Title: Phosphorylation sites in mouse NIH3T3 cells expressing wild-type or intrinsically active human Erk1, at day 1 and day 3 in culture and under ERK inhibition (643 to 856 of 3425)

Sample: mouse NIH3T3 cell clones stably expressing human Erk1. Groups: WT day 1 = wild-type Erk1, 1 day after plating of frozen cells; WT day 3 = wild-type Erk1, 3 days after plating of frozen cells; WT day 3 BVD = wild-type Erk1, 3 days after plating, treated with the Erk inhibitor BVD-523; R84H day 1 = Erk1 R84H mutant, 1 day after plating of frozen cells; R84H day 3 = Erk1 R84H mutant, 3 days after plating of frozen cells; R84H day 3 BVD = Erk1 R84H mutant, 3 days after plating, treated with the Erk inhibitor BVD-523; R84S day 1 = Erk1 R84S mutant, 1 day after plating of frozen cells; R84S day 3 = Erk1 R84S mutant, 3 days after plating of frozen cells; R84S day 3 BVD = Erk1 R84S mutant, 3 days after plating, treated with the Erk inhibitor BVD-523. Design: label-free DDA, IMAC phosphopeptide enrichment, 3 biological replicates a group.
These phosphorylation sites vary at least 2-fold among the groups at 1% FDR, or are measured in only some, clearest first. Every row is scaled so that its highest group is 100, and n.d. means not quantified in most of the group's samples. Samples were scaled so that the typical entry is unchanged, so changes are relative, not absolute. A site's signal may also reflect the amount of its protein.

Gene	Site	Accession	Name	WT day 1	WT day 3	WT day 3 BVD	R84H day 1	R84H day 3	R84H day 3 BVD	R84S day 1	R84S day 3	R84S day 3 BVD
Foxk2	S419	Q3UCQ1	Forkhead box protein K2	90	100	30	97	16	18	80	67	n.d.
Zc3h11a	S185	Q6NZF1	Zinc finger CCCH domain-containing protein 11A	88	27	17	95	24	10	100	29	10
Pum2	S587	Q80U58	Pumilio homolog 2	70	95	n.d.	69	27	n.d.	68	100	19
Camsap2	S1285	Q8C1B1	Calmodulin-regulated spectrin-associated protein 2	46	74	33	77	41	34	45	100	21
Srrt	T543	Q99MR6	Serrate RNA effector molecule homolog	n.d.	12	22	n.d.	25	100	9	25	84
Tanc2	S1981	A2A690	Protein TANC2	84	31	15	96	34	43	100	31	21
Kif1c	S1031	O35071	Kinesin-like protein KIF1C	n.d.	n.d.	n.d.	100	16	19	n.d.	87	19
Ltbp2	S491	O08999	Latent-transforming growth factor beta-binding protein 2	100	32	38	46	19	20	50	24	20
Pbx2	S330	O35984	Pre-B-cell leukemia transcription factor 2	62	100	67	45	34	21	36	73	22
Exoc1	S470	Q8R3S6	Exocyst complex component 1	100	84	22	77	14	14	26	50	13
Pum3	S13	Q8BKS9	Pumilio homolog 3	89	22	n.d.	91	33	37	100	39	32
Rpp30	S251	O88796	Ribonuclease P protein subunit p30	100	57	n.d.	34	17	n.d.	50	34	25
Ppp1r18	S412	Q8BQ30	Phostensin	100	n.d.	n.d.	75	25	17	96	43	12
Stim2	S523	P83093	Stromal interaction molecule 2	100	68	32	79	21	21	86	39	25
Ndc1	S434	Q8VCB1	Nucleoporin NDC1	92	n.d.	n.d.	71	16	n.d.	100	n.d.	n.d.
Tacc3	S71	Q9JJ11	Transforming acidic coiled-coil-containing protein 3	100	26	n.d.	49	19	21	87	40	19
Psip1	T271	Q99JF8	PC4 and SFRS1-interacting protein	25	48	5	16	100	92	49	53	59
Numa1	S1835	E9Q7G0	Nuclear mitotic apparatus protein 1	16	40	n.d.	n.d.	54	30	13	100	39
Spp1	S283	P10923	Osteopontin	11	23	9	35	100	88	38	42	49
Iqsec1	S106	Q8R0S2	IQ motif and SEC7 domain-containing protein 1	78	100	55	n.d.	31	19	57	35	18
Cdc42ep1	S207	Q91W92	Cdc42 effector protein 1	75	76	26	73	34	17	100	62	23
Kif20b	S1612	Q80WE4	Kinesin-like protein KIF20B	100	n.d.	21	81	25	19	92	24	33
Esf1	S688	Q3V1V3	ESF1 homolog	6	n.d.	36	n.d.	91	59	7	12	100
Ptpra	Y825	P18052	Receptor-type tyrosine-protein phosphatase alpha	59	100	n.d.	64	38	26	83	96	20
Xlr	S46	P05531	X-linked lymphocyte-regulated protein PM1	78	29	n.d.	79	19	26	100	55	28
Nucks1	S75	Q80XU3	Nuclear ubiquitous casein and cyclin-dependent kinase substrate 1	9	20	30	10	33	45	10	40	100
Cavin2	T368	Q63918	Caveolae-associated protein 2	79	100	64	39	17	20	90	60	26
Ppfibp1	S560	Q8C8U0	Liprin-beta-1	95	100	35	60	31	26	62	79	18
Stim2	S719	P83093	Stromal interaction molecule 2	100	97	n.d.	n.d.	n.d.	11	71	99	24
Sox9	T236	Q04887	Transcription factor SOX-9	31	42	76	41	100	56	9	27	60
Ano8	S637	Q6PB70	Anoctamin-8	100	60	17	30	34	n.d.	51	26	n.d.
Tagln2	S7	Q9WVA4	Transgelin-2	100	19	18	77	23	33	80	29	33
Srrm1	S898	Q52KI8	Serine/arginine repetitive matrix protein 1	20	27	70	n.d.	74	78	19	46	100
Ctnnb1	S675	Q02248	Catenin beta-1	43	57	42	100	41	n.d.	69	56	6
Brpf1	S461	B2RRD7	Peregrin	25	34	88	46	87	100	36	54	81
Mprip	S1015	P97434	Myosin phosphatase Rho-interacting protein	n.d.	95	20	100	20	7	78	82	20
Nucks1	S61	Q80XU3	Nuclear ubiquitous casein and cyclin-dependent kinase substrate 1	4	17	62	24	100	83	12	32	68
Mink1	S603	Q9JM52	Misshapen-like kinase 1	66	66	n.d.	100	n.d.	16	54	n.d.	14
Spp1	S250	P10923	Osteopontin	8	24	38	59	100	73	36	42	46
Kif20b	S1694	Q80WE4	Kinesin-like protein KIF20B	80	35	n.d.	56	19	16	100	45	25
Lrch3	S625	Q8BVU0	DISP complex protein LRCH3	61	65	26	100	16	26	61	27	17
Rsl1d1	T360	Q8BVY0	Ribosomal L1 domain-containing protein 1	100	19	22	61	28	22	86	32	41
Sec62	S335	Q8BU14	Translocation protein SEC62	16	16	100	23	77	75	16	22	58
Plcb3	S537	P51432	1-phosphatidylinositol 4,5-bisphosphate phosphodiesterase beta-3	14	27	62	26	100	75	15	44	48
Basp1	S180	Q91XV3	Brain acid soluble protein 1	n.d.	9	n.d.	40	72	45	100	n.d.	73
Ablim1	S738	Q8K4G5	Actin-binding LIM protein 1	78	100	56	25	17	16	44	33	30
Incenp	S454	Q9WU62	Inner centromere protein	100	n.d.	14	67	n.d.	29	85	12	27
Clasp2	S465	Q8BRT1	CLIP-associating protein 2	28	34	n.d.	100	5	n.d.	52	29	n.d.
Sh3gl1	S288	Q62419	Endophilin-A2	100	n.d.	n.d.	70	n.d.	n.d.	n.d.	49	9
Nhsl3	S543	A2A7S8	NHS-like protein 3	49	27	24	100	40	45	96	56	38
Ankle2	S275	Q6P1H6	Ankyrin repeat and LEM domain-containing protein 2	100	20	n.d.	62	n.d.	n.d.	79	25	n.d.
Nherf1	S285	P70441	Na(+)/H(+) exchange regulatory cofactor NHE-RF1	30	80	100	34	82	95	27	53	79
Synpo	S134	Q8CC35	Synaptopodin	71	73	20	100	27	24	77	61	16
Rrp1b	S528	Q91YK2	Ribosomal RNA processing protein 1 homolog B	89	24	n.d.	79	20	23	100	35	22
Ctdspl2	S13	Q8BG15	CTD small phosphatase-like protein 2	100	21	n.d.	84	15	n.d.	97	39	25
Map4	S798	P27546	Microtubule-associated protein 4	100	25	16	87	n.d.	n.d.	74	33	21
Tnks1bp1	T131	P58871	182 kDa tankyrase-1-binding protein	100	70	n.d.	42	n.d.	24	94	65	22
Numa1	S1782	E9Q7G0	Nuclear mitotic apparatus protein 1	100	n.d.	n.d.	45	n.d.	17	75	n.d.	15
Golga4	S41	Q91VW5	Golgin subfamily A member 4	89	88	38	88	30	19	100	56	20
Akap10	S52	O88845	A-kinase anchor protein 10, mitochondrial	94	15	26	100	n.d.	18	92	35	16
Bcl9l	T129	Q67FY2	B-cell CLL/lymphoma 9-like protein	49	100	35	35	n.d.	n.d.	33	n.d.	11
Peak1	S836	Q69Z38	Inactive tyrosine-protein kinase PEAK1	59	15	n.d.	n.d.	n.d.	13	100	24	15
Camk2d	T337	Q6PHZ2	Calcium/calmodulin-dependent protein kinase type II subunit delta	38	33	65	37	55	100	13	52	69
Wiz	S1029	O88286	Protein Wiz	96	29	20	87	32	24	100	45	29
Eif2b4	S21	Q61749	Translation initiation factor eIF2B subunit delta	100	43	30	83	24	23	82	38	27
Cobll1	T183	Q3UMF0	Cordon-bleu protein-like 1	n.d.	n.d.	27	94	17	17	100	59	n.d.
Bag3	S274	Q9JLV1	BAG family molecular chaperone regulator 3	99	92	51	100	56	5	97	76	47
Flnb	S983	Q80X90	Filamin-B	100	29	22	76	25	29	93	42	34
Plec	S1443	Q9QXS1	Plectin	99	26	23	68	35	27	100	55	36
Rangap1	T411	P46061	Ran GTPase-activating protein 1	98	33	20	70	21	23	100	39	28
Zc3hc1	S353	Q80YV2	Zinc finger C3HC-type protein 1	14	51	100	24	46	17	24	30	41
Zyx	S272	Q62523	Zyxin	100	46	29	93	27	30	97	48	31
Rtn4	S344	Q99P72	Reticulon-4	100	27	22	74	43	43	66	37	52
Pdlim5	S111	Q8CI51	PDZ and LIM domain protein 5	93	22	21	81	n.d.	n.d.	100	n.d.	18
Clip1	S347	Q922J3	CAP-Gly domain-containing linker protein 1	41	100	83	28	42	19	30	75	44
Thrap3	S248	Q569Z6	Thyroid hormone receptor-associated protein 3	85	34	25	78	39	33	100	40	31
Ptpn12	S396	P35831	Tyrosine-protein phosphatase non-receptor type 12	94	23	34	94	53	42	100	44	70
Srsf5	S247	O35326	Serine/arginine-rich splicing factor 5	11	38	100	24	36	41	14	n.d.	38
Ptpn14	S646	Q62130	Tyrosine-protein phosphatase non-receptor type 14	68	54	n.d.	100	16	20	72	29	n.d.
Mink1	S745	Q9JM52	Misshapen-like kinase 1	8	n.d.	n.d.	n.d.	n.d.	n.d.	100	n.d.	n.d.
Leo1	S301	Q5XJE5	RNA polymerase-associated protein LEO1	n.d.	n.d.	91	n.d.	97	81	n.d.	17	100
Zc3hc1	S369	Q80YV2	Zinc finger C3HC-type protein 1	64	32	8	71	32	25	100	38	43
Stk10	S515	O55098	Serine/threonine-protein kinase 10	70	100	76	27	23	31	38	50	33
Tjp2	S430	Q9Z0U1	Tight junction protein 2	n.d.	58	n.d.	90	15	n.d.	100	n.d.	12
Tln1	S425	P26039	Talin-1	88	18	29	78	27	34	100	29	32
Eftud2	S19	O08810	116 kDa U5 small nuclear ribonucleoprotein component	11	n.d.	85	20	79	71	n.d.	n.d.	100
Rif1	S1439	Q6PR54	Telomere-associated protein RIF1	100	43	19	69	32	32	88	60	32
Larp4b	S500	Q6A0A2	La-related protein 4B	47	100	22	69	35	16	55	93	22
Ndrg1	S333	Q62433	Protein NDRG1	67	100	17	50	39	16	56	55	14
Inf2	T1203	Q0GNC1	Inverted formin-2	8	17	57	21	92	100	30	37	59
Srrm2	S344	Q8BTI8	Serine/arginine repetitive matrix protein 2	13	n.d.	n.d.	17	99	19	n.d.	21	100
Add3	S42	Q9QYB5	Gamma-adducin	71	36	19	59	24	28	100	47	40
Zmym4	S161	A2A791	Zinc finger MYM-type protein 4	n.d.	61	n.d.	100	20	18	79	60	12
Prrc2c	T1240	Q3TLH4	Protein PRRC2C	31	18	35	17	88	100	20	24	73
Sec31a	S801	Q3UPL0	Protein transport protein Sec31A	100	79	24	70	34	27	77	34	29
Sbf1	S1047	Q6ZPE2	Myotubularin-related protein 5	85	83	32	100	20	n.d.	84	41	29
Aimp2	S36	Q8R010	Aminoacyl tRNA synthase complex-interacting multifunctional protein 2	40	57	100	24	40	53	30	37	55
Sh3pxd2a	T256	O89032	SH3 and PX domain-containing protein 2A	97	81	35	80	17	16	100	44	19
Sh3pxd2b	S528	A2AAY5	SH3 and PX domain-containing protein 2B	31	74	n.d.	45	79	25	50	100	15
Arhgap28	S640	Q8BN58	Rho GTPase-activating protein 28	35	58	n.d.	45	15	n.d.	54	100	14
Asap1	S858	Q9QWY8	Arf-GAP with SH3 domain, ANK repeat and PH domain-containing protein 1	100	85	24	42	21	7	63	42	17
Tmpo	S308	Q61033	Lamina-associated polypeptide 2, isoforms alpha/zeta	91	27	28	100	28	36	96	38	46
Nolc1	T504	E9Q5C9	Nucleolar and coiled-body phosphoprotein 1	100	16	n.d.	84	n.d.	n.d.	90	20	n.d.
Camsap1	S1133	A2AHC3	Calmodulin-regulated spectrin-associated protein 1	99	100	n.d.	82	71	5	83	93	15
Leo1	S278	Q5XJE5	RNA polymerase-associated protein LEO1	28	34	50	18	73	71	21	39	100
Afdn	S1719	Q9QZQ1	Afadin	82	12	n.d.	75	48	43	100	60	53
Cobll1	S366	Q3UMF0	Cordon-bleu protein-like 1	84	83	44	54	21	37	61	100	29
Pdap1	S176	Q3UHX2	28 kDa heat- and acid-stable phosphoprotein	100	77	n.d.	56	n.d.	n.d.	64	25	8
Prrc2c	T2634	Q3TLH4	Protein PRRC2C	81	63	29	100	28	32	79	58	20
Rtn4	T98	Q99P72	Reticulon-4	n.d.	n.d.	n.d.	100	11	n.d.	25	15	n.d.
Srrm2	S1614	Q8BTI8	Serine/arginine repetitive matrix protein 2	12	44	38	15	100	22	10	35	80
Tanc2	S1480	A2A690	Protein TANC2	70	39	n.d.	100	29	33	89	33	17
Frmd4a	S785	Q8BIE6	FERM domain-containing protein 4A	50	33	15	100	24	39	87	56	40
Dnm1l	S616	Q8K1M6	Dynamin-1-like protein	100	41	35	70	22	21	74	45	24
Tcof1	S603	O08784	Treacle protein	n.d.	n.d.	100	n.d.	19	49	n.d.	7	65
Mief1	S55	Q8BGV8	Mitochondrial dynamics protein MID51	100	82	n.d.	80	22	n.d.	84	54	n.d.
Npm1	T217	Q61937	Nucleophosmin	100	20	10	60	9	6	76	30	7
Ranbp2	T2450	Q9ERU9	E3 SUMO-protein ligase RanBP2	100	n.d.	n.d.	100	29	20	71	n.d.	31
Cobll1	T319	Q3UMF0	Cordon-bleu protein-like 1	57	56	24	100	20	51	70	69	20
Ahctf1	T1954	Q8CJF7	Protein ELYS	82	31	n.d.	86	19	n.d.	100	61	16
Acaca	S29	Q5SWU9	Acetyl-CoA carboxylase 1	7	5	50	n.d.	22	100	n.d.	16	n.d.
Pdlim1	S90	O70400	PDZ and LIM domain protein 1	65	23	n.d.	63	22	20	100	65	29
Gas2	S184	P11862	Growth arrest-specific protein 2	100	31	38	19	9	15	14	14	9
Ttc7a	S183	Q8BGB2	Tetratricopeptide repeat protein 7A	100	69	54	46	30	32	53	46	27
Camk2d	T336	Q6PHZ2	Calcium/calmodulin-dependent protein kinase type II subunit delta	n.d.	93	n.d.	n.d.	100	51	85	7	29
Map1b	T527	P14873	Microtubule-associated protein 1B	100	20	n.d.	50	45	13	74	20	n.d.
Papola	S648	Q61183	Poly(A) polymerase alpha	11	57	100	n.d.	46	63	13	32	n.d.
Prrc2a	S1217	Q7TSC1	Protein PRRC2A	100	72	33	66	35	27	80	52	24
Cep170	S872	Q6A065	Centrosomal protein of 170 kDa	83	96	46	100	25	32	76	96	22
Mast4	S1776	Q811L6	Microtubule-associated serine/threonine-protein kinase 4	57	28	16	100	33	23	82	37	26
Anln	S531	Q8K298	Anillin	100	29	17	90	26	32	96	54	49
Arhgap22	S424	Q8BL80	Rho GTPase-activating protein 22	n.d.	14	n.d.	100	45	38	87	44	26
Synm	S1087	Q70IV5	Synemin	91	100	63	n.d.	n.d.	15	n.d.	35	29
Map4	S630	P27546	Microtubule-associated protein 4	n.d.	23	100	16	62	64	n.d.	17	77
Rps6	S235	P62754	Small ribosomal subunit protein eS6	99	100	18	71	23	7	87	47	11
Lysmd2	S33	Q9D7V2	LysM and putative peptidoglycan-binding domain-containing protein 2	58	86	n.d.	100	60	25	77	68	24
Ctr9	S1021	Q62018	RNA polymerase-associated protein CTR9 homolog	n.d.	24	n.d.	n.d.	71	52	7	25	100
Incenp	T452	Q9WU62	Inner centromere protein	100	n.d.	14	52	n.d.	34	84	n.d.	38
Smtn	S357	Q921U8	Smoothelin	76	19	n.d.	96	n.d.	n.d.	100	25	n.d.
Spag7	S219	Q7TNE3	Sperm-associated antigen 7	100	23	35	83	44	67	91	51	63
Pi4kb	S277	Q8BKC8	Phosphatidylinositol 4-kinase beta	53	100	39	62	39	28	73	91	22
Tra2a	S16	Q6PFR5	Transformer-2 protein homolog alpha	n.d.	10	37	n.d.	100	69	n.d.	13	41
Syn1	S568	O88935	Synapsin-1	69	73	n.d.	100	15	n.d.	73	59	n.d.
Spdl1	S558	Q923A2	Protein Spindly	96	30	n.d.	70	31	21	100	45	n.d.
Mrtfb	S913	P59759	Myocardin-related transcription factor B	100	34	16	52	39	39	75	45	49
Cdk12	S333	Q14AX6	Cyclin-dependent kinase 12	8	58	52	45	87	87	46	25	100
Sh3pxd2a	S1008	O89032	SH3 and PX domain-containing protein 2A	100	62	25	92	19	11	50	54	16
Cdca7l	S136	Q922M5	Cell division cycle-associated 7-like protein	100	45	20	84	22	26	99	58	22
Rbm25	S672	B2RY56	RNA-binding protein 25	88	100	41	90	28	26	82	65	31
Hapstr1	S167	Q14AM7	HUWE1-associated protein modifying stress responses	62	27	21	81	28	36	100	55	44
Top2b	S1324	Q64511	DNA topoisomerase 2-beta	n.d.	n.d.	49	n.d.	100	n.d.	7	n.d.	n.d.
Melk	S521	Q61846	Maternal embryonic leucine zipper kinase	96	33	30	100	42	30	96	35	26
Bclaf1	S196	Q8K019	Bcl-2-associated transcription factor 1	10	16	45	12	100	89	10	n.d.	39
Phldb1	S522	Q6PDH0	Pleckstrin homology-like domain family B member 1	34	100	18	80	37	45	75	58	6
Ncl	S28	P09405	Nucleolin	n.d.	9	44	n.d.	74	70	6	10	100
Plekhg3	S1136	Q4VAC9	Pleckstrin homology domain-containing family G member 3	47	100	13	26	38	13	55	72	32
Pdxdc1	T687	Q99K01	Pyridoxal-dependent decarboxylase domain-containing protein 1	100	79	43	77	35	30	79	55	27
Fam114a1	T186	Q9D281	Protein Noxp20	39	61	100	32	32	31	22	24	28
Ank2	S3786	Q8C8R3	Ankyrin-2	33	64	100	18	56	58	n.d.	39	49
Mybbp1a	S6	Q7TPV4	Myb-binding protein 1A	76	24	22	100	37	28	95	45	44
Phldb2	S976	Q8K1N2	Pleckstrin homology-like domain family B member 2	90	83	26	100	26	33	84	54	14
Specc1	S914	Q5SXY1	Cytospin-B	93	60	n.d.	n.d.	29	n.d.	80	100	10
Knl1	S32	Q66JQ7	Outer kinetochore KNL1 complex subunit KNL1	74	25	n.d.	82	19	21	100	43	29
Aff4	S1055	Q9ESC8	AF4/FMR2 family member 4	100	45	18	76	16	27	67	21	23
Gimap9	T7	G3X987	GTPase IMAP family member 9	100	72	41	91	18	n.d.	96	n.d.	n.d.
Mprip	S992	P97434	Myosin phosphatase Rho-interacting protein	64	100	33	56	26	20	57	64	25
Pimreg	S72	Q8BFY7	Protein PIMREG	73	n.d.	n.d.	100	n.d.	21	94	31	n.d.
Micall2	T831	Q3TN34	MICAL-like protein 2	100	85	n.d.	n.d.	34	13	69	59	n.d.
Mmp10	S132	O55123	Stromelysin-2	100	28	n.d.	36	17	18	71	n.d.	29
Kat7	T90	Q5SVQ0	Histone acetyltransferase KAT7	75	45	n.d.	100	25	26	95	71	25
Dtl	T196	Q3TLR7	Denticleless protein homolog	n.d.	24	n.d.	n.d.	n.d.	14	100	n.d.	19
Osbpl3	S33	Q9DBS9	Oxysterol-binding protein-related protein 3	22	28	43	37	100	90	32	59	83
Eif4b	S283	Q8BGD9	Eukaryotic translation initiation factor 4B	100	82	n.d.	81	12	18	79	59	16
Gpr149	S597	Q3UVY1	Probable G-protein coupled receptor 149	24	21	13	100	39	43	81	51	36
Aqp1	S262	Q02013	Aquaporin-1	52	37	17	61	34	22	100	60	38
Ndrg1	T375	Q62433	Protein NDRG1	67	59	n.d.	66	51	23	100	66	22
Sec22b	S137	O08547	Vesicle-trafficking protein SEC22b	46	79	82	n.d.	57	20	35	100	31
Csnk1d	S331	Q9DC28	Casein kinase I isoform delta	100	57	16	33	11	18	96	36	16
Mier1	S368	Q5UAK0	Mesoderm induction early response protein 1	18	28	n.d.	23	35	100	n.d.	32	66
Eif3b	S111	Q8JZQ9	Eukaryotic translation initiation factor 3 subunit B	49	100	23	n.d.	39	30	21	45	40
Wee1	T190	P47810	Wee1-like protein kinase	64	18	n.d.	100	8	n.d.	74	27	n.d.
Plekhg3	S1141	Q4VAC9	Pleckstrin homology domain-containing family G member 3	39	100	42	19	64	26	39	83	50
Cdca7l	S249	Q922M5	Cell division cycle-associated 7-like protein	91	27	n.d.	100	n.d.	n.d.	87	48	17
Gatad2a	S335	Q8CHY6	Transcriptional repressor p66 alpha	100	32	27	93	34	31	86	60	34
Mecp2	S216	Q9Z2D6	Methyl-CpG-binding protein 2	57	19	18	83	33	35	100	28	27
Smarca5	T112	Q91ZW3	SWI/SNF-related matrix-associated actin-dependent regulator of chromatin subfamily A member 5	70	28	19	100	92	43	77	45	27
Sec31a	S251	Q3UPL0	Protein transport protein Sec31A	n.d.	n.d.	n.d.	14	n.d.	n.d.	98	86	100
Foxk1	S414	P42128	Forkhead box protein K1	74	100	26	69	23	22	83	52	20
Kpna6	S6	O35345	Importin subunit alpha-7	87	31	20	80	34	35	100	34	43
Hmgn1	S24	P18608	Non-histone chromosomal protein HMG-14	78	13	n.d.	54	n.d.	n.d.	100	34	n.d.
Mta2	S435	Q9R190	Metastasis-associated protein MTA2	69	31	25	100	37	31	88	36	30
Rhbdf1	S391	Q6PIX5	Inactive rhomboid protein 1	100	65	26	44	33	18	73	37	22
Baz1b	S325	Q9Z277	Tyrosine-protein kinase BAZ1B	100	n.d.	n.d.	75	n.d.	14	90	45	21
Cavin3	S165 and/or S166	Q91VJ2	Caveolae-associated protein 3	8	19	43	19	37	100	n.d.	37	52
Baz1b	S1315	Q9Z277	Tyrosine-protein kinase BAZ1B	100	29	25	70	26	27	89	49	35
Tnks1bp1	S178	P58871	182 kDa tankyrase-1-binding protein	91	21	15	69	19	n.d.	100	36	n.d.
Etv3	S159	Q8R4Z4	ETS translocation variant 3	65	89	n.d.	95	88	22	100	67	24
Cobll1	S396	Q3UMF0	Cordon-bleu protein-like 1	100	98	17	99	16	n.d.	88	87	n.d.
Gmnn	S19	O88513	Geminin	71	14	n.d.	89	n.d.	n.d.	100	16	n.d.
Aco2	S559	Q99KI0	Aconitate hydratase, mitochondrial	48	15	14	31	20	19	100	37	19
G3bp1	T268	P97855	Ras GTPase-activating protein-binding protein 1	92	22	22	100	25	38	88	40	40
Ddx50	S85	Q99MJ9	ATP-dependent RNA helicase DDX50	100	22	31	58	33	30	69	33	28
Iqsec1	S510	Q8R0S2	IQ motif and SEC7 domain-containing protein 1	47	95	100	35	87	81	46	7	76
Gps1	T459	Q99LD4	COP9 signalosome complex subunit 1	89	35	n.d.	100	35	22	92	41	24
Sipa1l1	S1116	Q8C0T5	Signal-induced proliferation-associated 1-like protein 1	78	n.d.	31	100	29	23	74	n.d.	14
Zfp36l2	S428	P23949	mRNA decay activator protein ZFP36L2	41	100	42	n.d.	34	n.d.	33	81	8
Itprid2	S643	Q922B9	Protein ITPRID2	15	n.d.	n.d.	27	89	100	n.d.	20	55
Prrc2b	S226	Q7TPM1	Protein PRRC2B	100	59	29	84	n.d.	35	81	55	32
Eef2k	T347	O08796	Eukaryotic elongation factor 2 kinase	33	52	100	22	81	58	29	50	85
Ticrr	S1064	Q8BQ33	Treslin	73	30	18	100	n.d.	n.d.	87	35	n.d.
Golim4	S328	Q8BXA1	Golgi integral membrane protein 4	100	78	52	55	39	23	79	43	42
Dclk1	S352	Q9JLM8	Serine/threonine-protein kinase DCLK1	81	100	66	82	11	33	75	74	27
Flcn	S62	Q8QZS3	Folliculin	45	51	100	37	80	92	20	54	71
Mast4	S1465	Q811L6	Microtubule-associated serine/threonine-protein kinase 4	52	86	n.d.	89	n.d.	15	68	100	18